**Arabidopsis thaliana leaf proteome across a high-light time course in wild type and thylakoid Deg protease mutants [1-182 of 728]**

Deg1, Deg5 and Deg8 are serine proteases in the chloroplast thylakoid lumen that help repair photosystem II after light damage. Five-week-old Col-0 plants grown under short days at normal light were compared: wild type, the deg1 single mutant, the deg58 double mutant and the deg158 triple mutant. Plants were shifted to about ten-fold higher light for 1 to 8 hours, with a final set returned to normal light for 24 hours to recover. The study asks whether these proteases control non-photochemical quenching, the heat dissipation of excess light that depends on violaxanthin de-epoxidase and PsbS.

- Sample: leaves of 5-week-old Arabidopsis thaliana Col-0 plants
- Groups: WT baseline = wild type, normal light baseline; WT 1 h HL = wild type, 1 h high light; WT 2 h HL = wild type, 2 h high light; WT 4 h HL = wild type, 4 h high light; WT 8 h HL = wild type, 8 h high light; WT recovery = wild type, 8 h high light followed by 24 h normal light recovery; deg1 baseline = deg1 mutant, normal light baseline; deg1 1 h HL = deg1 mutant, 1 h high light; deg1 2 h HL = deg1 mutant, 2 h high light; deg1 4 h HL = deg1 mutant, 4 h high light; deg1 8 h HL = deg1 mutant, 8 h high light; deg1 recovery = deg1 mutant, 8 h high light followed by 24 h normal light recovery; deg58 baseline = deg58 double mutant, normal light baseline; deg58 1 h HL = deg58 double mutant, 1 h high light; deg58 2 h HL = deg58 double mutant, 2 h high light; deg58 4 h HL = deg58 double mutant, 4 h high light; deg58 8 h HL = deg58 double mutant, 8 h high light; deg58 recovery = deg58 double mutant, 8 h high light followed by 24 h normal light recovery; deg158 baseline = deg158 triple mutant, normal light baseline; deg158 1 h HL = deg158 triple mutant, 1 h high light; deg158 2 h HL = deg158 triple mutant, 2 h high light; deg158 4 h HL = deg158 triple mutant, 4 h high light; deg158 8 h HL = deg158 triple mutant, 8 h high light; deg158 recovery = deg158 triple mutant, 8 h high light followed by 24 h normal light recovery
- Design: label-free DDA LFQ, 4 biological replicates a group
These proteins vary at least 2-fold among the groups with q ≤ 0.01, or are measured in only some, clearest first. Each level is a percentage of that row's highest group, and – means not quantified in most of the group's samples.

gene,name,WT baseline,WT 1 h HL,WT 2 h HL,WT 4 h HL,WT 8 h HL,WT recovery,deg1 baseline,deg1 1 h HL,deg1 2 h HL,deg1 4 h HL,deg1 8 h HL,deg1 recovery,deg58 baseline,deg58 1 h HL,deg58 2 h HL,deg58 4 h HL,deg58 8 h HL,deg58 recovery,deg158 baseline,deg158 1 h HL,deg158 2 h HL,deg158 4 h HL,deg158 8 h HL,deg158 recovery
DEGP1,"Protease Do-like 1, chloroplastic",42,75,84,61,66,87,–,<1,–,–,<1,–,62,75,75,58,73,100,3,–,–,–,–,–
IPS1,Inositol-3-phosphate synthase isozyme 1,19,48,71,100,87,8,11,43,48,50,42,–,18,45,61,77,55,8,3,21,35,42,23,3
CRRSP38,Cysteine-rich repeat secretory protein 38,15,18,8,16,19,30,58,56,47,47,46,51,17,12,12,19,13,16,85,100,79,81,65,87
DEGP8,"Protease Do-like 8, chloroplastic",41,99,69,100,91,93,90,77,71,84,80,97,–,–,–,–,–,–,–,–,–,–,–,8
AT5G08050,,52,54,55,100,69,60,31,32,34,46,35,37,56,70,47,71,58,54,20,35,18,32,28,31
BG2,"Glucan endo-1,3-beta-glucosidase, acidic isoform",1,9,10,7,6,100,7,7,5,8,2,8,10,8,7,5,9,74,13,13,12,9,16,17
DRT112,"Plastocyanin major isoform, chloroplastic",15,20,14,19,16,29,63,73,54,87,86,100,34,30,15,17,21,33,50,66,56,84,70,76
CORI3,Cystine lyase CORI3,37,37,35,58,70,82,21,34,21,24,21,27,31,49,41,55,56,100,11,13,9,16,14,33
LIR1,"Light-regulated protein 1, chloroplastic",78,42,42,7,12,33,81,33,43,23,22,25,77,23,39,14,13,11,100,39,68,20,38,27
AT1G06460,,18,17,24,42,100,43,9,21,29,33,73,43,17,24,32,35,79,41,11,13,12,29,69,47
BGLU23,Beta-glucosidase 23,37,41,25,35,31,26,57,70,63,61,71,84,35,33,31,26,27,25,80,100,82,73,95,91
NAI2,TSA1-like protein,6,28,9,25,26,17,38,45,61,80,70,57,9,24,22,17,28,14,78,82,86,100,76,70
VSP1,Vegetative storage protein 1,2,–,–,6,30,100,–,12,15,7,17,42,–,1,5,10,50,86,–,–,–,–,14,51
GBSS1,"Granule-bound starch synthase 1, chloroplastic/amyloplastic",45,62,73,100,88,38,37,52,50,56,51,33,46,66,74,78,71,41,32,35,40,43,40,28
NMT3,Phosphoethanolamine N-methyltransferase 3,39,50,66,100,88,50,23,33,39,67,79,34,22,38,53,78,97,40,20,27,40,49,62,26
LHCB4.3,"Chlorophyll a-b binding protein CP29.3, chloroplastic",31,38,56,60,53,91,21,24,19,18,17,45,43,39,34,50,35,100,15,19,11,15,12,39
RD29A,Low-temperature-induced 78 kDa protein,100,67,62,40,44,33,48,34,30,32,35,20,47,47,51,45,48,30,35,27,42,28,28,19
PAL1,Phenylalanine ammonia-lyase 1,–,27,42,63,100,–,–,38,54,60,34,19,11,32,44,52,69,–,–,32,47,52,43,15
F3H,"Naringenin,2-oxoglutarate 3-dioxygenase",10,28,40,51,100,83,12,16,48,56,43,63,20,30,41,56,66,75,15,29,42,35,35,47
BGAL1,Beta-galactosidase 1,33,25,29,24,24,53,74,52,47,43,53,97,42,34,33,25,29,56,76,66,64,54,58,100
CML12,Calmodulin-like protein 12,28,27,28,17,15,100,31,26,33,27,8,25,28,16,24,19,13,71,50,25,42,23,17,30
AT1G74730,,55,87,48,100,92,69,39,42,42,62,38,48,60,93,70,85,67,69,29,39,27,45,26,39
PSAO,Photosystem I subunit O,100,44,42,11,12,53,51,30,31,18,46,34,55,4,30,15,26,27,59,38,50,13,51,38
LLP,Lectin-like protein,56,48,58,59,51,92,27,38,33,30,25,31,57,57,57,52,57,100,28,31,30,22,31,31
THI1,"Thiamine thiazole synthase, chloroplastic",73,47,55,57,93,47,55,42,45,47,76,49,64,52,47,59,100,46,56,31,48,40,64,37
At5g22580,Stress-response A/B barrel domain-containing protein At5g22580,69,79,85,86,69,64,41,34,31,45,35,42,100,84,70,89,78,73,33,31,32,34,31,27
APR2,"5'-adenylylsulfate reductase 2, chloroplastic",31,63,77,80,58,17,48,73,71,91,56,27,48,64,70,100,59,22,35,83,68,75,48,29
IGMT4,Indole glucosinolate O-methyltransferase 4,23,13,18,21,13,100,25,12,15,15,14,36,19,13,14,19,12,87,32,16,22,22,27,39
CHLM,"Magnesium protoporphyrin IX methyltransferase, chloroplastic",97,90,96,100,84,84,60,53,59,60,62,63,98,91,94,91,80,80,47,52,46,50,49,57
RPS2B/RPS2A,Small ribosomal subunit protein uS5y/uS5u/uS5v,39,70,68,79,77,92,35,51,66,65,65,90,57,76,64,90,84,100,26,61,47,70,95,63
DRP3A,Dynamin-related protein 3A,71,24,30,9,23,18,100,31,35,14,17,13,37,24,25,11,14,15,71,30,72,15,49,19
PER34,Peroxidase 34,32,62,49,60,62,74,19,33,24,29,29,42,52,75,42,52,44,100,22,46,30,36,44,61
CYP83A1,Cytochrome P450 83A1,44,52,57,100,96,48,31,36,38,61,63,44,36,50,51,71,77,48,19,25,34,38,51,47
GLL23,Inactive GDSL esterase/lipase-like protein 23,54,30,37,49,43,39,75,61,76,83,72,76,43,38,51,40,38,32,90,99,87,97,92,100
TL20.3,"Thylakoid lumenal protein TL20.3, chloroplastic",62,46,54,55,44,55,100,76,86,83,75,75,60,49,52,49,43,46,86,79,77,90,74,80
At1g07660,Histone H4,35,83,33,100,57,21,37,65,38,80,23,41,34,84,43,40,23,30,38,91,38,89,43,61
At4g29670,"Thioredoxin-like 2-2, chloroplastic",17,54,54,70,100,54,24,33,32,59,38,49,39,66,38,99,48,84,22,48,27,57,33,30
ALMT5,Aluminum-activated malate transporter 5,–,26,–,29,100,–,–,<1,–,–,–,–,–,11,72,31,22,18,–,–,–,–,–,–
BXL1,Beta-D-xylosidase 1,53,48,46,46,38,43,87,75,82,71,66,76,54,52,57,45,41,44,100,96,91,86,59,91
RPL8C,Large ribosomal subunit protein uL2x,37,63,71,70,76,100,30,60,73,64,75,78,62,51,61,87,94,89,26,54,43,64,82,71
PER42,Peroxidase 42,45,80,61,100,77,50,21,51,43,86,54,57,33,91,48,74,50,57,24,33,39,58,46,68
UGT89C1,Flavonol 7-O-rhamnosyltransferase,29,39,51,51,74,100,42,44,38,38,55,74,36,43,51,61,73,97,30,40,37,36,61,60
FLA13,Fasciclin-like arabinogalactan protein 13,49,100,77,55,53,67,54,44,45,31,64,63,87,69,71,56,79,64,34,35,31,33,44,35
BCAT4,Methionine aminotransferase BCAT4,44,49,47,84,100,53,24,43,52,52,81,66,39,52,58,65,95,50,28,34,31,40,71,74
MAM1,"Methylthioalkylmalate synthase 1, chloroplastic",100,57,63,86,95,60,46,49,59,56,68,65,52,61,68,72,96,47,44,29,15,41,65,59
GSTF6,Glutathione S-transferase F6,21,26,16,25,13,68,17,29,31,51,27,42,13,21,17,21,16,61,62,78,39,100,49,68
PATL1,Patellin-1,83,54,57,50,47,40,86,71,72,62,66,58,65,48,64,52,56,37,100,75,97,67,65,57
BIP1,Heat shock 70 kDa protein BIP1,13,67,71,61,67,100,49,53,59,67,58,59,61,80,69,78,70,86,50,61,46,54,72,71
At3g05900,Uncharacterized protein,90,48,56,51,39,34,72,68,67,67,51,39,61,48,66,55,38,17,100,77,94,72,54,42
PCR1,Protein PLANT CADMIUM RESISTANCE 1,22,12,22,18,13,100,–,19,12,11,–,11,22,–,12,28,12,68,29,27,29,16,23,14
PORB,"Protochlorophyllide reductase B, chloroplastic",96,87,79,73,66,50,69,69,59,59,61,56,100,100,79,81,74,53,68,60,58,53,47,51
UGT75C1,UDP-glycosyltransferase 75C1,–,–,–,17,50,74,–,10,16,11,27,35,–,7,6,7,16,100,–,–,–,6,10,19
CCH,Copper transport protein CCH,100,88,84,59,59,55,72,68,62,56,48,44,83,79,73,81,59,49,66,54,57,53,33,33
At5g05200,"Uncharacterized aarF domain-containing protein kinase At5g05200, chloroplastic",27,28,34,31,62,54,42,42,51,61,86,85,30,34,28,36,69,60,40,52,42,60,99,100
PBP1,PYK10-binding protein 1,68,43,42,44,40,44,74,66,80,76,73,71,49,35,50,41,50,41,100,76,96,69,98,67
HSP70-2/HSP70-18,Heat shock 70 kDa protein 2,4,6,6,1,7,21,3,3,5,8,6,4,5,100,4,5,3,13,4,4,8,7,8,6
JAL34,Jacalin-related lectin 34,31,20,17,32,29,34,54,63,76,72,74,78,27,24,32,29,36,21,84,79,85,81,100,80
PSBP1,"Oxygen-evolving enhancer protein 2-1, chloroplastic",88,41,60,39,32,42,87,58,68,42,56,42,63,31,46,37,40,31,100,65,85,44,61,47
PCAP1,Plasma membrane-associated cation-binding protein 1,87,71,74,52,52,57,90,84,82,71,58,64,83,57,63,63,54,39,100,82,99,74,69,62
TSA1,TSK-associating protein 1,16,24,16,29,83,100,4,25,19,45,42,38,26,32,33,35,59,57,12,13,20,32,40,64
PSBR,"Photosystem II 10 kDa polypeptide, chloroplastic",100,83,84,90,73,74,74,56,55,63,49,56,94,73,73,75,69,68,56,49,48,54,43,43
FAMT,Farnesoic acid carboxyl-O-methyltransferase,24,22,30,48,62,76,10,18,17,21,14,23,19,38,36,53,46,100,10,22,18,19,21,36
At3g28220,AT3g28220/T19D11_3,18,20,26,27,37,49,55,62,52,54,51,54,27,32,38,29,45,48,70,54,67,59,72,100
At1g75040,Pathogenesis-related protein 5,46,45,47,33,34,98,28,28,27,23,25,30,48,35,37,44,40,100,67,56,65,43,49,39
CLH1,Chlorophyllase-1,31,30,33,64,68,73,27,41,38,53,53,72,31,46,44,64,79,100,32,42,31,56,52,57
PCC1/CYSTM8,Cysteine-rich and transmembrane domain-containing protein PCC1,18,41,40,61,67,64,7,36,–,22,25,35,–,22,24,40,100,68,–,–,18,–,38,23
At2g17972,Expressed protein,100,39,66,41,27,30,58,43,60,38,16,23,64,28,53,38,19,18,56,69,70,33,26,33
At2g28790,Pathogenesis-related thaumatin superfamily protein,41,49,43,83,86,82,31,46,54,52,78,66,32,19,37,71,96,100,27,66,36,65,96,77
At1g78820,EP1-like glycoprotein 1,45,68,55,48,56,80,45,41,41,41,50,69,60,69,66,61,83,100,23,37,35,50,49,48
PAP1,"Probable plastid-lipid-associated protein 1, chloroplastic",54,48,69,89,93,84,61,64,75,79,97,75,43,46,54,85,97,75,71,64,77,88,100,76
At5g19140,(thale cress) hypothetical protein,58,60,53,45,63,100,51,53,47,48,59,79,53,52,49,53,57,89,56,48,46,51,55,70
STP1,Sugar transport protein 1,50,45,38,37,38,33,64,73,62,57,61,72,45,33,41,44,41,38,100,86,99,73,58,88
At1g52360,Coatomer subunit beta'-2,87,80,77,93,73,80,71,81,87,82,85,56,91,93,86,100,84,71,49,59,14,75,65,96
At5g40450,Uncharacterized protein At5g40450,100,87,84,71,65,49,71,81,69,73,67,40,98,70,84,76,64,29,90,71,83,67,54,35
PDX11,Pyridoxal 5'-phosphate synthase subunit PDX1.1,54,52,64,68,80,68,71,65,84,87,100,79,48,48,61,69,70,66,77,82,84,92,95,89
PSAG,"Photosystem I reaction center subunit V, chloroplastic",43,77,42,100,89,68,31,36,44,71,45,49,59,68,55,72,78,74,32,40,29,54,30,45
PAP2,"Probable plastid-lipid-associated protein 2, chloroplastic",55,47,77,69,77,91,76,74,81,76,95,84,51,46,54,64,76,81,85,86,84,79,100,99
PATL2,Patellin-2,80,64,70,63,61,50,86,80,85,85,75,63,78,59,79,65,62,40,97,79,100,83,79,65
TIR,Toll/interleukin-1 receptor-like protein,46,67,51,53,65,100,32,47,37,58,44,57,49,55,53,68,59,81,36,52,34,54,56,48
LHCB3,"Chlorophyll a-b binding protein 3, chloroplastic",40,61,50,100,77,65,34,49,40,55,55,60,47,63,41,80,61,76,34,62,36,69,46,58
CRK9,Putative cysteine-rich receptor-like protein kinase 9,24,54,39,52,83,91,26,11,12,–,–,41,69,57,48,53,44,100,26,40,29,40,47,46
At4g22485,Bifunctional inhibitor/lipid-transfer protein/seed storage 2S albumin superfamily protein,–,85,59,9,30,60,36,30,31,20,95,57,46,44,77,24,69,70,20,25,38,15,100,51
AT4G12290,,28,61,28,30,100,92,30,31,19,27,28,22,23,22,22,18,22,50,21,15,17,18,21,35
CCR1,Cinnamoyl-CoA reductase 1,39,48,58,95,96,49,45,51,71,100,75,56,29,73,76,89,73,47,48,66,71,94,67,57
PUMPKIN,"Uridylate kinase PUMPKIN, chloroplastic",28,32,53,28,66,52,44,42,58,65,100,61,54,47,49,58,89,53,37,46,40,61,89,53
CYOP,Probable cytosolic oligopeptidase A,89,85,78,100,91,77,21,–,17,–,12,–,99,90,90,85,95,72,98,41,20,91,92,70
At2g36410,Expressed protein,45,79,37,36,43,19,44,61,55,88,31,32,38,68,51,50,37,17,99,65,98,100,45,36
At3g63540,"Thylakoid lumenal 19 kDa protein, chloroplastic",90,61,68,42,41,63,100,90,94,67,89,93,86,47,58,49,66,59,97,89,98,73,97,82
CYP83B1,Cytochrome P450 83B1,23,72,57,69,84,100,38,46,47,54,59,62,54,61,67,82,74,89,23,38,27,70,73,64
atpI,"ATP synthase subunit a, chloroplastic",64,41,64,25,38,56,100,70,72,38,49,67,72,29,55,41,38,37,50,75,73,42,92,76
At2g21870,"Probable ATP synthase 24 kDa subunit, mitochondrial",24,100,16,76,44,18,24,52,24,50,23,32,31,74,27,30,22,25,26,87,44,85,22,60
At3g28270,UPF0496 protein At3g28270,34,41,26,71,67,42,37,53,57,89,52,73,28,51,40,47,34,49,43,74,52,81,64,100
MBD10,Methyl-CpG-binding domain-containing protein 10,94,53,73,39,44,49,80,68,74,52,50,44,64,34,65,42,52,27,91,63,100,57,69,52
RPS17B,Small ribosomal subunit protein eS17y,75,100,72,41,46,34,83,85,72,64,51,49,71,74,81,53,45,21,70,97,74,61,65,68
CYP79F1,Dihomomethionine N-hydroxylase,44,40,37,82,100,30,21,44,41,43,62,55,32,60,45,56,97,35,–,38,23,34,54,77
At1g58270,Expressed protein,69,48,65,49,50,42,85,82,90,77,64,68,57,61,60,53,55,41,86,95,100,79,85,80
CHLH,"Magnesium-chelatase subunit ChlH, chloroplastic",72,81,87,68,46,55,73,93,89,79,60,80,75,86,85,74,52,58,71,89,100,81,64,85
RPS27D,Small ribosomal subunit protein eS27w,40,77,58,86,80,76,30,42,65,70,50,72,48,76,67,80,100,89,37,59,43,60,59,49
TIP1-2,Aquaporin TIP1-2,37,60,48,96,85,73,34,60,48,74,82,90,39,64,53,78,100,100,34,73,37,87,77,54
BSD2,"Protein BUNDLE SHEATH DEFECTIVE 2, chloroplastic",33,100,44,28,41,67,57,37,26,22,42,58,61,77,45,38,52,65,26,25,24,26,27,29
STN7,"Serine/threonine-protein kinase STN7, chloroplastic",58,87,61,94,49,53,46,69,39,56,27,37,79,100,54,79,50,68,34,44,28,38,22,28
MLP423,MLP-like protein 423,59,55,73,92,100,79,50,50,68,72,75,60,61,62,64,79,88,76,45,46,52,57,59,55
At1g73650,Steroid 5-alpha reductase C-terminal domain-containing protein,47,46,42,61,59,53,57,58,68,51,58,59,40,32,42,28,48,45,75,66,100,67,77,71
At1g15270,Uncharacterized protein At1g15270,26,100,40,40,39,23,28,45,23,37,18,19,25,48,52,48,38,12,17,51,34,39,20,20
HIR3,Hypersensitive-induced response protein 3,40,56,47,65,48,91,43,61,49,72,38,56,53,55,48,57,35,93,74,100,58,85,54,82
PSBS,"Photosystem II 22 kDa protein, chloroplastic",66,46,53,78,68,59,78,72,78,82,68,84,51,55,48,63,54,64,84,88,71,89,78,100
WAK1,Wall-associated receptor kinase 1,22,27,19,16,16,90,17,–,–,21,24,17,31,19,18,13,–,100,21,12,–,12,20,14
RPN5A/RPN5B,26S proteasome non-ATPase regulatory subunit 12 homolog A,21,78,51,88,68,51,54,70,55,89,58,61,55,70,59,63,54,57,52,100,51,91,61,79
LECRK41,L-type lectin-domain containing receptor kinase IV.1,78,100,100,97,81,97,57,82,51,54,39,41,85,76,70,84,76,94,71,67,56,54,44,56
RPL7C,Large ribosomal subunit protein uL30x,24,75,29,87,60,30,31,56,33,87,28,44,31,100,47,54,38,47,33,88,39,87,38,70
NUDT7,Nudix hydrolase 7,18,41,30,21,29,94,42,28,30,38,23,41,32,31,30,39,29,100,53,38,38,44,45,45
RPS18A,Small ribosomal subunit protein uS13z/uS13y/uS13x,48,100,50,95,76,38,49,80,53,97,48,65,53,94,67,64,53,55,53,92,57,94,58,70
At5g49215,Pectin lyase-like superfamily protein,100,41,59,36,38,55,63,64,45,15,55,42,61,30,39,41,73,44,95,49,75,39,60,48
At4g18440,Adenylosuccinate lyase,59,52,54,73,87,100,44,67,59,55,54,67,49,75,66,77,95,96,42,35,34,45,49,61
psbE,Cytochrome b559 subunit alpha,66,67,68,100,69,64,70,54,59,71,52,52,72,74,63,77,60,62,57,57,45,63,43,49
HEMA2,"Glutamyl-tRNA reductase 2, chloroplastic",40,22,47,20,17,33,85,40,89,44,20,32,33,22,85,26,23,26,68,100,42,37,85,58
RD19A,Cysteine protease RD19A,27,18,–,–,25,100,31,25,–,24,46,36,31,–,–,13,29,57,38,–,–,17,42,60
AP1M2,AP-1 complex subunit mu-2,100,30,27,36,32,31,23,32,33,31,28,22,35,19,28,37,27,26,42,35,37,32,36,29
LPA2,Protein LPA2,41,76,39,69,36,33,59,72,58,74,42,38,39,100,54,50,38,33,69,74,54,59,39,42
KAT5,"3-ketoacyl-CoA thiolase 5, peroxisomal",58,60,66,78,100,97,53,56,62,70,64,70,51,54,72,84,90,85,43,44,56,56,62,65
PNSL4,"Photosynthetic NDH subunit of lumenal location 4, chloroplastic",63,59,63,54,49,54,100,76,79,70,71,63,58,57,56,49,43,50,87,96,82,70,69,84
RPL31,Large ribosomal subunit protein bL31c,76,100,83,70,70,64,86,82,81,76,58,57,81,81,90,72,63,64,81,75,81,64,50,57
RZ1A,Glycine-rich RNA-binding protein RZ1A,68,48,57,29,30,45,63,56,48,31,57,43,70,38,52,34,44,59,83,54,100,32,71,46
PIP1-1,Aquaporin PIP1-1,62,77,62,100,92,87,31,56,73,87,55,88,41,89,59,97,100,98,45,84,52,80,66,68
ATX1,Copper transport protein ATX1,82,92,95,67,66,63,82,65,74,65,55,45,96,100,89,95,67,63,61,55,54,66,45,43
CAT3,Catalase-3,89,89,77,95,100,86,43,64,56,54,55,54,70,92,75,98,95,81,53,56,53,51,63,51
At4g27450,(thale cress) hypothetical protein,61,43,–,–,36,53,71,68,74,50,47,67,56,46,46,46,28,52,100,95,82,100,56,83
GLX1,Lactoylglutathione lyase GLX1,65,70,65,72,91,94,56,61,64,62,76,84,59,77,61,73,93,100,53,48,52,54,61,69
PLP2,Patatin-like protein 2,–,28,23,32,29,76,30,33,–,29,21,25,25,23,–,30,18,55,52,100,44,45,76,48
TOP6B,DNA topoisomerase 6 subunit B,48,26,29,15,–,14,100,31,26,23,16,19,24,–,31,27,19,20,81,22,38,22,39,23
ARL8A,ADP-ribosylation factor-like protein 8a,100,55,82,66,55,47,80,87,80,79,63,60,68,37,62,63,54,34,84,99,90,76,77,84
CRT2,Calreticulin-2,82,93,84,39,54,100,83,70,70,33,70,71,80,51,68,55,83,89,81,78,96,35,94,56
DEK4,DEK domain-containing chromatin-associated protein 4,72,38,41,33,42,40,96,57,63,55,54,43,61,41,54,33,49,20,100,49,95,54,71,55
CP31A,"31 kDa ribonucleoprotein, chloroplastic",83,55,71,45,45,57,93,66,70,51,60,61,69,44,62,49,57,43,100,61,91,54,62,57
At1g44920,T12C22.21 protein,42,67,71,29,31,76,100,74,71,31,90,81,100,23,62,33,52,70,55,74,75,27,93,74
At2g14610,Pathogenesis-related protein 1,–,10,–,–,–,100,–,–,–,–,–,–,7,–,–,8,–,–,–,–,–,–,–,–
STR16,"Thiosulfate sulfurtransferase 16, chloroplastic",83,49,35,74,74,89,36,34,48,55,62,46,66,84,59,100,100,81,36,38,33,50,56,25
TFCA,Tubulin-folding cofactor A,31,100,24,80,87,41,17,56,37,97,8,54,97,73,53,58,29,36,–,34,20,75,21,–
ABC1K3,"Protein ACTIVITY OF BC1 COMPLEX KINASE 3, chloroplastic",23,32,19,53,70,64,30,53,40,93,64,81,43,39,47,66,46,78,25,29,29,81,57,100
FLA2,Fasciclin-like arabinogalactan protein 2,97,69,90,57,54,61,100,73,77,51,53,48,91,59,87,60,63,46,86,60,78,50,57,40
DHS1,"Phospho-2-dehydro-3-deoxyheptonate aldolase 1, chloroplastic",50,53,61,71,95,76,53,52,65,74,79,70,56,65,75,87,100,78,47,53,52,68,76,70
At1g64500,F1N19.7,78,78,63,40,39,55,95,80,98,78,54,65,73,83,76,69,43,33,80,97,100,85,64,57
RGGA,RGG repeats nuclear RNA binding protein A,100,80,56,48,42,24,55,66,62,42,25,26,48,83,56,52,27,27,72,69,60,42,42,28
CYTB5-C,Cytochrome B5 isoform C,36,45,54,100,92,44,–,18,17,47,24,39,34,46,34,34,38,47,–,19,18,60,31,36
petC,"Cytochrome b6-f complex iron-sulfur subunit, chloroplastic",44,53,57,100,71,72,37,40,41,57,44,54,65,52,47,75,60,80,33,45,34,54,45,45
OPR3,12-oxophytodienoate reductase 3,38,36,39,73,100,99,31,52,39,43,46,44,35,42,65,66,87,87,40,26,26,49,50,61
ELF5A-2,Eukaryotic translation initiation factor 5A-2,100,79,76,43,50,57,83,65,65,51,56,57,88,56,78,59,59,57,91,60,77,52,63,52
GRF8,14-3-3-like protein G-BOX factor 14 kappa,17,46,31,100,45,42,17,25,29,92,28,41,86,82,26,71,42,41,–,42,23,80,35,35
At1g48610,Putative DNA-binding protein At1g48610,70,64,58,74,66,51,75,74,71,72,72,46,61,52,68,55,60,26,93,86,100,71,38,54
PSAF,"Photosystem I reaction center subunit III, chloroplastic",52,89,57,100,79,54,52,74,52,74,45,60,59,84,60,68,55,63,45,76,42,69,44,76
rps7-A,Small ribosomal subunit protein uS7cz/uS7cy,41,96,43,100,61,46,50,80,50,92,40,69,50,96,58,60,41,50,50,96,49,86,47,72
DJ1A,Protein DJ-1 homolog A,69,58,64,51,52,63,87,87,67,69,71,70,58,54,58,49,54,69,100,94,99,73,86,89
TGG2,Myrosinase 2,76,80,75,51,49,94,63,85,57,39,65,66,67,57,72,60,74,100,52,49,52,42,57,55
RBSK,Ribokinase,36,53,47,53,52,43,78,85,65,71,80,75,74,100,84,79,78,71,55,32,54,52,42,49
petD,Cytochrome b6-f complex subunit 4,51,71,55,100,66,66,42,57,43,69,38,67,74,76,66,76,63,79,37,58,41,56,34,52
GSTU20,Glutathione S-transferase U20,66,60,71,100,92,85,50,63,72,71,78,78,62,66,67,85,83,76,45,50,44,67,65,73
CP29B,"RNA-binding protein CP29B, chloroplastic",97,55,64,45,48,64,83,59,60,47,71,65,73,48,58,48,60,55,100,58,80,50,74,62
PDS5C,Sister chromatid cohesion protein PDS5 homolog C,65,44,47,33,51,34,61,54,60,63,56,31,55,36,69,42,52,16,73,50,100,55,49,46
RPL29,Large ribosomal subunit protein uL29c,52,96,49,94,73,39,66,78,65,80,44,70,58,100,70,58,42,42,64,90,72,86,58,76
Z-ISO,"15-cis-zeta-carotene isomerase, chloroplastic",–,56,–,61,40,33,–,16,21,22,47,44,–,100,32,48,56,82,–,14,–,27,–,24
ERD10,Dehydrin ERD10,100,90,70,80,71,45,63,55,52,68,56,38,62,81,72,55,69,42,62,52,71,62,50,49
CSP2,Cold shock protein 2,33,100,50,31,41,92,30,45,36,17,79,84,42,53,46,41,82,78,23,47,46,36,71,56
GRP3S,Glycine-rich protein 3 short isoform,29,46,30,37,50,49,13,55,24,29,49,22,18,23,24,22,41,21,15,100,61,51,90,48
At4g22505,Bifunctional inhibitor/lipid-transfer protein/seed storage 2S albumin superfamily protein,–,98,100,56,65,60,–,35,30,37,85,66,52,86,99,46,76,40,–,38,55,38,69,38
RPS30A,Small ribosomal subunit protein eS30z/eS30y/eS30x,53,100,74,95,72,42,58,64,54,61,68,46,87,96,94,69,73,45,54,69,53,59,61,47
At3g20370,TRAF-like family protein,–,25,25,18,21,–,48,38,51,60,60,–,–,30,–,–,–,–,68,87,86,71,100,70
RD19C,Probable cysteine protease RD19C,43,51,49,56,100,91,–,45,47,62,85,67,24,23,–,51,67,87,–,36,49,67,81,78
APX1,"L-ascorbate peroxidase 1, cytosolic",54,87,70,91,100,83,49,65,55,63,58,65,67,88,68,80,75,87,57,68,52,65,56,60
At3g16530,Lectin-like protein At3g16530,69,50,67,61,46,78,68,61,70,52,52,52,66,53,52,54,40,66,100,94,100,72,68,66
MSR1,Protein MANNAN SYNTHESIS-RELATED 1,–,52,63,96,100,78,–,56,45,80,75,45,21,77,77,72,81,60,–,39,–,39,–,–
At2g21385,Uncharacterized protein,37,77,37,100,69,41,47,67,39,89,37,67,48,72,44,48,38,55,49,74,7,74,49,55
At1g14345,NAD(P)-linked oxidoreductase superfamily protein,71,48,69,67,61,60,84,77,88,79,65,73,65,53,54,66,51,51,82,100,82,85,84,91
CLPD,"Chaperone protein ClpD, chloroplastic",42,34,31,29,38,76,48,25,15,33,20,28,35,59,20,37,37,100,40,44,36,40,26,54
UGD3,UDP-glucose 6-dehydrogenase 3,60,77,75,92,93,71,48,64,65,63,72,70,67,100,86,84,85,80,50,53,43,63,56,56
CRRSP55,Cysteine-rich repeat secretory protein 55,42,43,49,33,40,65,72,73,53,44,62,76,48,34,40,43,53,59,86,98,84,72,94,100
RHM1,"Trifunctional UDP-glucose 4,6-dehydratase/UDP-4-keto-6-deoxy-D-glucose 3,5-epimerase/UDP-4-keto-L-rhamnose-reductase RHM1",26,64,61,56,100,65,38,50,55,44,44,56,51,65,69,64,72,93,40,46,35,46,49,44
At1g12010,1-aminocyclopropane-1-carboxylate oxidase 3,–,58,59,9,31,75,–,53,–,–,84,44,62,–,69,12,49,78,–,100,–,20,86,75
RPL36AA,Large ribosomal subunit protein eL42z/eL42y,100,10,24,9,10,12,33,21,14,19,13,48,27,30,17,22,47,38,12,14,72,23,15,7
UCRY,"Cytochrome b-c1 complex subunit 10, mitochondrial",42,55,67,100,71,83,51,48,36,56,46,55,96,52,54,95,62,84,14,37,42,50,30,40
ARASP,"Membrane metalloprotease ARASP, chloroplastic",64,45,54,39,25,64,93,78,88,78,80,90,51,51,–,31,49,65,100,78,89,78,72,84
ANN1,Annexin D1,58,82,52,100,68,60,38,48,36,56,43,47,51,76,53,68,57,68,36,36,36,57,33,45
SBP2,Selenium-binding protein 2,58,69,68,90,100,80,56,65,50,55,79,74,60,73,82,78,87,83,37,45,42,51,55,75

Deg1 is essentially not detected in deg1 and deg158 leaves, and Deg8 is essentially not detected in deg58 and deg158, which matches each genotype. Phenylpropanoid and flavonoid enzymes such as PAL1 and F3H rise during the first hours of high light in every genotype, while light-regulated protein LIR1 falls. The two lines lacking Deg1 share a distinct signature, with plastocyanin (DRT112) and the TSA1-like protein NAI2 higher than in wild type and deg58 at all time points.